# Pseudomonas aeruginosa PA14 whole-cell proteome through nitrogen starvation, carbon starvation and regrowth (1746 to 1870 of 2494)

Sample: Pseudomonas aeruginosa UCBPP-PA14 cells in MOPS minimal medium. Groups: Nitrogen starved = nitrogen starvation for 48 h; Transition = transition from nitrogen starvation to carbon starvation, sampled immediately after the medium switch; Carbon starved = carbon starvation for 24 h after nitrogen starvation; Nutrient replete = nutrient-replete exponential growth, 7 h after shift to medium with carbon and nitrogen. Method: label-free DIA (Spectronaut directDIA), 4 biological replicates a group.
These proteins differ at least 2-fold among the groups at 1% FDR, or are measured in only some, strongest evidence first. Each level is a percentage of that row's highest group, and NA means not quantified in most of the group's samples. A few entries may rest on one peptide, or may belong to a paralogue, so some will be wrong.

- PA14_39770 Putative regulatory protein [A0A0H2Z9V1]  Nitrogen starved = 100, Transition = 98, Carbon starved = 91, Nutrient replete = 38
- ppiB Peptidyl-prolyl cis-trans isomerase [A0A0H2Z8N6]  Nitrogen starved = 43, Transition = 53, Carbon starved = 38, Nutrient replete = 100
- PA14_28420 Putative transcriptional regulator, LysR family [A0A0H2ZCA4]  Nitrogen starved = 100, Transition = 92, Carbon starved = 99, Nutrient replete = 37
- PA14_64030 DUF2333 family protein [A0A0H2ZI98]  Nitrogen starved = 100, Transition = 80, Carbon starved = 90, Nutrient replete = 40
- PA14_21680 Transcriptional regulator [A0A0H2ZE04]  Nitrogen starved = 100, Transition = 98, Carbon starved = 93, Nutrient replete = 14
- phuT Putative periplasmic binding protein [A0A0H2ZHL6]  Nitrogen starved = 50, Transition = 43, Carbon starved = 39, Nutrient replete = 100
- pctC Chemotactic transducer PctC [A0A0H2ZGG1]  Nitrogen starved = 55, Transition = 42, Carbon starved = 47, Nutrient replete = 100
- ispA Geranyltranstransferase [A0A0H2ZFY9]  Nitrogen starved = 39, Transition = 31, Carbon starved = 25, Nutrient replete = 100
- narL Putative nitrate/nitrite response regulator NarL [A0A0H2ZF59]  Nitrogen starved = 81, Transition = 86, Carbon starved = 100, Nutrient replete = 35
- PA14_48500 Putative transcriptional regulator [A0A0H2Z878]  Nitrogen starved = 38, Transition = 34, Carbon starved = 32, Nutrient replete = 100
- PA14_26730 Putative short-chain dehydrogenase [A0A0H2ZBL9]  Nitrogen starved = 34, Transition = 43, Carbon starved = 54, Nutrient replete = 100
- PA14_18660 Putative integral membrane transport protein [A0A0H2ZEJ2]  Nitrogen starved = 66, Transition = 64, Carbon starved = 100, Nutrient replete = 22
- PA14_14230 Putative periplasmic transport protein [A0A0H2ZFG4]  Nitrogen starved = 100, Transition = 81, Carbon starved = 85, Nutrient replete = 32
- PA14_38000 Uncharacterized protein [A0A0H2ZAC9]  Nitrogen starved = 100, Transition = 84, Carbon starved = 78, Nutrient replete = 35
- PA14_15080 Putative iron-regulated membrane protein [A0A0H2ZE18]  Nitrogen starved = 22, Transition = 28, Carbon starved = 15, Nutrient replete = 100
- metXS Homoserine O-succinyltransferase [Q02U23]  Nitrogen starved = 50, Transition = 42, Carbon starved = 40, Nutrient replete = 100
- PA14_43810 Putative cytochrome c [A0A0H2Z837]  Nitrogen starved = 100, Transition = 79, Carbon starved = 67, Nutrient replete = 27
- rpmE2 Large ribosomal subunit protein bL31B [Q02R73]  Nitrogen starved = 99, Transition = 100, Carbon starved = 80, Nutrient replete = 31
- PA14_21130 Putative outer membrane lipoprotein [A0A0H2ZE45]  Nitrogen starved = 100, Transition = 89, Carbon starved = 93, Nutrient replete = 39
- PA14_43870 Biotin protein ligase C-terminal domain-containing protein [A0A0H2Z986]  Nitrogen starved = 21, Transition = 34, Carbon starved = 36, Nutrient replete = 100
- gsp69 Probable oxidoreductase [A0A0H2Z884]  Nitrogen starved = 93, Transition = 93, Carbon starved = 100, Nutrient replete = 43
- PA14_27580 Putative glutathione S-transferase [A0A0H2ZBG2]  Nitrogen starved = 74, Transition = 64, Carbon starved = 36, Nutrient replete = 100
- pabB Aminodeoxychorismate synthase [A0A0H2Z9L0]  Nitrogen starved = 44, Transition = 38, Carbon starved = 40, Nutrient replete = 100
- PA14_72840 Putative short chain dehydrogenase [A0A0H2ZJN2]  Nitrogen starved = 85, Transition = 83, Carbon starved = 100, Nutrient replete = 40
- PA14_47890 HTH cro/C1-type domain-containing protein [A0A0H2Z8L4]  Nitrogen starved = 35, Transition = 49, Carbon starved = 26, Nutrient replete = 100
- uppP Undecaprenyl-diphosphatase [Q02LA5]  Nitrogen starved = 25, Transition = 20, Carbon starved = 19, Nutrient replete = 100
- lpxB Lipid-A-disaccharide synthase [Q02RB5]  Nitrogen starved = 51, Transition = 45, Carbon starved = 47, Nutrient replete = 100
- PA14_72770 DUF3301 domain-containing protein [A0A0H2ZIS5]  Nitrogen starved = 25, Transition = 48, Carbon starved = 50, Nutrient replete = 100
- PA14_47420 Metal/formaldehyde-sensitive transcriptional repressor [A0A0H2Z7A2]  Nitrogen starved = 79, Transition = 82, Carbon starved = 100, Nutrient replete = 36
- PA14_14220 Putative nucleoid-associated protein [A0A0H2ZFB3]  Nitrogen starved = 96, Transition = 88, Carbon starved = 100, Nutrient replete = 49
- PA14_11130 Putative short chain dehydrogenase [A0A0H2ZFW6]  Nitrogen starved = 100, Transition = 92, Carbon starved = 98, Nutrient replete = 38
- PA14_47270 Putative LysR family transcriptional regulator [A0A0H2Z8H5]  Nitrogen starved = 100, Transition = 73, Carbon starved = 55, Nutrient replete = 33
- mexB Efflux pump membrane transporter [A0A0H2ZLB4]  Nitrogen starved = 100, Transition = 83, Carbon starved = 95, Nutrient replete = 39
- PA14_66020 Metal ABC transporter ATPase [A0A0H2ZIK8]  Nitrogen starved = 74, Transition = 100, Carbon starved = 98, Nutrient replete = 42
- PA14_06250 Putative acetyltransferase, GNAT family [A0A0H2ZL23]  Nitrogen starved = 36, Transition = 34, Carbon starved = 41, Nutrient replete = 100
- fabI Enoyl-[acyl-carrier-protein] reductase [A0A0H2Z8P5]  Nitrogen starved = 54, Transition = 47, Carbon starved = 43, Nutrient replete = 100
- PA14_57820 BolA family transcriptional regulator [A0A0H2ZH02]  Nitrogen starved = 30, Transition = 29, Carbon starved = 28, Nutrient replete = 100
- PA14_53300 Alkyl hydroperoxide reductase C [A0A0H2Z7H4]  Nitrogen starved = 48, Transition = 34, Carbon starved = 29, Nutrient replete = 100
- PA14_40800 DUF4442 domain-containing protein [A0A0H2Z9S5]  Nitrogen starved = 82, Transition = 77, Carbon starved = 30, Nutrient replete = 100
- PA14_60590 NADAR domain-containing protein [A0A0H2ZGB6]  Nitrogen starved = 30, Transition = 27, Carbon starved = 34, Nutrient replete = 100
- lldD L-lactate dehydrogenase [Q02FQ1]  Nitrogen starved = 93, Transition = 90, Carbon starved = 100, Nutrient replete = 33
- PA14_42820 Putative hydrolase, isochorismatase family [A0A0H2Z9P0]  Nitrogen starved = 95, Transition = 84, Carbon starved = 100, Nutrient replete = 48
- anmK Anhydro-N-acetylmuramic acid kinase [A0A0H2ZM02]  Nitrogen starved = 43, Transition = 42, Carbon starved = 44, Nutrient replete = 100
- PA14_47360 Putative oligopeptidase [A0A0H2Z7A7]  Nitrogen starved = 48, Transition = 50, Carbon starved = 54, Nutrient replete = 100
- hrpA Putative ATP-dependent helicase [A0A0H2ZDX4]  Nitrogen starved = 47, Transition = 46, Carbon starved = 46, Nutrient replete = 100
- cobW Putative cobalamin biosynthesis protein cobW [A0A0H2ZD37]  Nitrogen starved = 38, Transition = 28, Carbon starved = 41, Nutrient replete = 100
- mreC Cell shape-determining protein MreC [A0A0H2ZFS3]  Nitrogen starved = 39, Transition = 39, Carbon starved = 41, Nutrient replete = 100
- yrbH Arabinose 5-phosphate isomerase [A0A0H2ZGR5]  Nitrogen starved = 45, Transition = 48, Carbon starved = 51, Nutrient replete = 100
- bglX Periplasmic beta-glucosidase [A0A0H2Z8H9]  Nitrogen starved = 30, Transition = 39, Carbon starved = 44, Nutrient replete = 100
- PA14_65840 Putative enoyl-CoA hydratase/isomerase [A0A0H2ZIG2]  Nitrogen starved = NA, Transition = 37, Carbon starved = 44, Nutrient replete = 100
- metN2 Methionine import ATP-binding protein MetN 2 [Q02DK6]  Nitrogen starved = 47, Transition = 42, Carbon starved = 48, Nutrient replete = 100
- PA14_04330 Putative integral membrane protein [A0A0H2ZKD8]  Nitrogen starved = 52, Transition = 97, Carbon starved = 100, Nutrient replete = 20
- PA14_10080 SnoaL-like domain-containing protein [A0A0H2ZG45]  Nitrogen starved = 52, Transition = 74, Carbon starved = 100, Nutrient replete = 22
- ppnP Pyrimidine/purine nucleoside phosphorylase [Q02K58]  Nitrogen starved = 43, Transition = 47, Carbon starved = 52, Nutrient replete = 100
- PA14_03210 Secreted protein [A0A0H2ZKJ3]  Nitrogen starved = 95, Transition = 100, Carbon starved = 61, Nutrient replete = 40
- PA14_04140 Putative oxidoreductase, FAD-binding [A0A0H2ZJW5]  Nitrogen starved = 44, Transition = 47, Carbon starved = 53, Nutrient replete = 100
- PA14_65795 Probable acetolactate synthase large subunit [A0A0H2ZL86]  Nitrogen starved = 37, Transition = 30, Carbon starved = 50, Nutrient replete = 100
- PA14_61360 Putative acetyltransferase [A0A0H2ZGH6]  Nitrogen starved = 48, Transition = 42, Carbon starved = 41, Nutrient replete = 100
- PA14_29060 Putative transcriptional regulator [A0A0H2ZC56]  Nitrogen starved = 85, Transition = 96, Carbon starved = 100, Nutrient replete = 29
- wzt ABC subunit of A-band LPS efflux transporter [A0A0H2ZJG0]  Nitrogen starved = 28, Transition = 54, Carbon starved = 44, Nutrient replete = 100
- exbD Putative biopolymer transport protein [A0A0H2ZD64]  Nitrogen starved = 39, Transition = 46, Carbon starved = 54, Nutrient replete = 100
- PA14_34140 ImpA_N domain-containing protein [A0A0H2ZB49]  Nitrogen starved = 90, Transition = 100, Carbon starved = 14, Nutrient replete = 22
- PA14_32350 Ankyrin repeat domain-containing protein [A0A0H2ZAF9]  Nitrogen starved = 100, Transition = 86, Carbon starved = 69, Nutrient replete = 31
- nirE Uroporphyrinogen-III C-methyltransferase [A0A0H2ZL42]  Nitrogen starved = 14, Transition = 67, Carbon starved = 60, Nutrient replete = 100
- PA14_12920 Probable ABC-type taurine transporter, periplasmic component [A0A0H2ZFC1]  Nitrogen starved = 32, Transition = 39, Carbon starved = 15, Nutrient replete = 100
- pilI Type IV pili signal transduction protein PilI [A0A0H2ZL98]  Nitrogen starved = 48, Transition = 44, Carbon starved = 42, Nutrient replete = 100
- PA14_47970 Putative proline racemase protein [A0A0H2Z8D0]  Nitrogen starved = 91, Transition = 77, Carbon starved = 100, Nutrient replete = 30
- PA14_42670 Putative membrane protein [A0A0H2Z958]  Nitrogen starved = 53, Transition = 47, Carbon starved = 45, Nutrient replete = 100
- PA14_48460 Probable polyamine binding/transport protein [A0A0H2Z8H6]  Nitrogen starved = 80, Transition = 78, Carbon starved = 100, Nutrient replete = 28
- PA14_10730 AMP nucleosidase [A0A0H2ZFT2]  Nitrogen starved = 52, Transition = 42, Carbon starved = 41, Nutrient replete = 100
- PA14_68280 Probable dicarboxylate transporter [A0A0H2ZIN2]  Nitrogen starved = 15, Transition = 21, Carbon starved = 22, Nutrient replete = 100
- PA14_59220 Pyocin S5 [A0A0H2ZG14]  Nitrogen starved = 36, Transition = 36, Carbon starved = 36, Nutrient replete = 100
- PA14_65470 HDOD domain-containing protein [A0A0H2ZII2]  Nitrogen starved = 100, Transition = 92, Carbon starved = 97, Nutrient replete = 44
- PA14_50060 GGDEF domain-containing protein [A0A0H2Z7V7]  Nitrogen starved = 87, Transition = 100, Carbon starved = 10, Nutrient replete = NA
- PA14_18050 Secreted protein [A0A0H2ZEK8]  Nitrogen starved = 93, Transition = 100, Carbon starved = 73, Nutrient replete = 25
- PA14_73120 Putative periplasmic transport protein [A0A0H2ZJJ5]  Nitrogen starved = 76, Transition = 85, Carbon starved = 100, Nutrient replete = 42
- PA14_42870 Putative enzyme [A0A0H2Z8D6]  Nitrogen starved = 100, Transition = 99, Carbon starved = 89, Nutrient replete = 33
- aspP ADP-ribose diphosphatase [A0A0H2ZI61]  Nitrogen starved = 27, Transition = 33, Carbon starved = 32, Nutrient replete = 100
- PA14_67020 Uncharacterized protein [A0A0H2ZIH2]  Nitrogen starved = 57, Transition = 50, Carbon starved = 29, Nutrient replete = 100
- pcaT Dicarboxylic acid transporter PcaT [A0A0H2ZJH2]  Nitrogen starved = 60, Transition = 98, Carbon starved = 100, Nutrient replete = 18
- PA14_02960 AP_endonuc_2 domain-containing protein [A0A0H2ZK34]  Nitrogen starved = 35, Transition = 23, Carbon starved = NA, Nutrient replete = 100
- nqrB Na(+)-translocating NADH-quinone reductase subunit B [Q02PG2]  Nitrogen starved = 28, Transition = 25, Carbon starved = 31, Nutrient replete = 100
- fixR Putative short-chain alcohol dehydrogenase [A0A0H2ZIX5]  Nitrogen starved = 100, Transition = 96, Carbon starved = 98, Nutrient replete = 29
- PA14_72050 Methyltransf_11 domain-containing protein [A0A0H2ZIL9]  Nitrogen starved = 40, Transition = 42, Carbon starved = 39, Nutrient replete = 100
- apeB Probable M18 family aminopeptidase 2 [Q02Q78]  Nitrogen starved = 89, Transition = 42, Carbon starved = 48, Nutrient replete = 100
- PA14_46480 Putative transcriptional regulator [A0A0H2Z8A9]  Nitrogen starved = 30, Transition = 26, Carbon starved = 27, Nutrient replete = 100
- PA14_13650 Putative sugar phosphatase [A0A0H2ZFF2]  Nitrogen starved = 43, Transition = 41, Carbon starved = 43, Nutrient replete = 100
- PA14_03860 Putative glutamine synthetase [A0A0H2ZKA8]  Nitrogen starved = 70, Transition = 86, Carbon starved = 100, Nutrient replete = 35
- PA14_09950 Putative oxidoreductase [A0A0H2ZG54]  Nitrogen starved = 39, Transition = 34, Carbon starved = 14, Nutrient replete = 100
- PA14_30360 Thymidine phosphorylase [A0A0H2ZAW2]  Nitrogen starved = 94, Transition = 97, Carbon starved = 100, Nutrient replete = 46
- fpvA Ferripyoverdine receptor [A0A0H2ZBG8]  Nitrogen starved = 35, Transition = 33, Carbon starved = 33, Nutrient replete = 100
- ccoP Cbb3-type cytochrome c oxidase subunit [A0A0H2Z954]  Nitrogen starved = 51, Transition = 43, Carbon starved = 49, Nutrient replete = 100
- cobB NAD-dependent protein deacylase [A0A0H2Z827]  Nitrogen starved = 100, Transition = 91, Carbon starved = 80, Nutrient replete = 37
- PA14_72500 DUF2782 domain-containing protein [A0A0H2ZJS5]  Nitrogen starved = 84, Transition = 75, Carbon starved = 100, Nutrient replete = 26
- PA14_72990 NADH:ubiquinone oxidoreductase [A0A0H2ZJX3]  Nitrogen starved = 24, Transition = 40, Carbon starved = 18, Nutrient replete = 100
- ynfM Putative MFS transporter [A0A0H2ZHG1]  Nitrogen starved = 100, Transition = NA, Carbon starved = 13, Nutrient replete = NA
- PA14_11970 Putative 3-methyladenine DNA glycosylase [Q02SH7]  Nitrogen starved = 44, Transition = 41, Carbon starved = 39, Nutrient replete = 100
- PA14_11350 Methyltransferase [A0A0H2ZFV9]  Nitrogen starved = 67, Transition = 51, Carbon starved = 38, Nutrient replete = 100
- lldA L-lactate dehydrogenase [A0A0H2ZBF1]  Nitrogen starved = 100, Transition = 58, Carbon starved = 25, Nutrient replete = 24
- PA14_63380 GrpB family protein [A0A0H2ZI58]  Nitrogen starved = 32, Transition = 45, Carbon starved = 40, Nutrient replete = 100
- acoB Acetoin catabolism protein AcoB [A0A0H2ZG31]  Nitrogen starved = 100, Transition = 90, Carbon starved = 63, Nutrient replete = 14
- helX Probable thioredoxin [A0A0H2Z761]  Nitrogen starved = 87, Transition = 85, Carbon starved = 100, Nutrient replete = 46
- oprQ Putative outer membrane porin, OprD family [A0A0H2ZCK2]  Nitrogen starved = 37, Transition = 39, Carbon starved = 41, Nutrient replete = 100
- oruR Transcriptional regulator OruR [A0A0H2Z6T3]  Nitrogen starved = 31, Transition = 55, Carbon starved = 59, Nutrient replete = 100
- ftsH ATP-dependent zinc metalloprotease FtsH [A0A0H2ZGU2]  Nitrogen starved = 64, Transition = 49, Carbon starved = 40, Nutrient replete = 100
- PA14_62370 DUF4136 domain-containing protein [A0A0H2ZGS2]  Nitrogen starved = 75, Transition = 90, Carbon starved = 100, Nutrient replete = 14
- PA14_72110 DUF4105 domain-containing protein [A0A0H2ZIM4]  Nitrogen starved = 25, Transition = 40, Carbon starved = 47, Nutrient replete = 100
- PA14_14975 DUF937 domain-containing protein [A0A0H2ZLX7]  Nitrogen starved = 22, Transition = 35, Carbon starved = 100, Nutrient replete = 11
- PA14_62230 APH domain-containing protein [A0A0H2ZGR2]  Nitrogen starved = 48, Transition = 43, Carbon starved = 45, Nutrient replete = 100
- PA14_25810 Putative oxidase [A0A0H2ZD46]  Nitrogen starved = 37, Transition = 40, Carbon starved = 21, Nutrient replete = 100
- PA14_43050 ImpA_N domain-containing protein [A0A0H2Z9M2]  Nitrogen starved = 81, Transition = 100, Carbon starved = 81, Nutrient replete = 15
- lpxK Tetraacyldisaccharide 4'-kinase [Q02PE4]  Nitrogen starved = 43, Transition = 36, Carbon starved = 39, Nutrient replete = 100
- PA14_60550 Endopeptidase La [A0A0H2ZH67]  Nitrogen starved = 53, Transition = 49, Carbon starved = 54, Nutrient replete = 100
- xerC Tyrosine recombinase XerC [Q02E82]  Nitrogen starved = 44, Transition = 42, Carbon starved = 40, Nutrient replete = 100
- PA14_26540 PBPb domain-containing protein [A0A0H2ZBN4]  Nitrogen starved = 94, Transition = 95, Carbon starved = 100, Nutrient replete = 48
- PA14_43520 DUF4892 domain-containing protein [A0A0H2Z9A3]  Nitrogen starved = 97, Transition = 98, Carbon starved = 100, Nutrient replete = 48
- ppsA Phosphoenolpyruvate synthase [Q02KR1]  Nitrogen starved = 47, Transition = 47, Carbon starved = 50, Nutrient replete = 100
- PA14_54770 DUF4824 family protein [A0A0H2Z6U9]  Nitrogen starved = 47, Transition = 28, Carbon starved = 25, Nutrient replete = 100
- PA14_50610 Probable short-chain dehydrogenase [A0A0H2Z7I5]  Nitrogen starved = 100, Transition = 87, Carbon starved = 96, Nutrient replete = 35
- pcoA Copper resistance protein A [A0A0H2Z9A0]  Nitrogen starved = 31, Transition = 27, Carbon starved = 31, Nutrient replete = 100
- modR Putative molybdenum transport regulator [A0A0H2ZKC2]  Nitrogen starved = 94, Transition = 95, Carbon starved = 100, Nutrient replete = 48
- ffh Signal recognition particle protein [A0A0H2ZF03]  Nitrogen starved = 47, Transition = 51, Carbon starved = 45, Nutrient replete = 100
- rmlB dTDP-glucose 4,6-dehydratase [A0A0H2ZIN4]  Nitrogen starved = 100, Transition = 88, Carbon starved = 81, Nutrient replete = 39
- narX Sensor protein [A0A0H2ZE97]  Nitrogen starved = 97, Transition = 100, Carbon starved = 69, Nutrient replete = 37
- prtN Transcriptional regulator PrtN [A0A0H2ZLC7]  Nitrogen starved = 34, Transition = 28, Carbon starved = 100, Nutrient replete = 13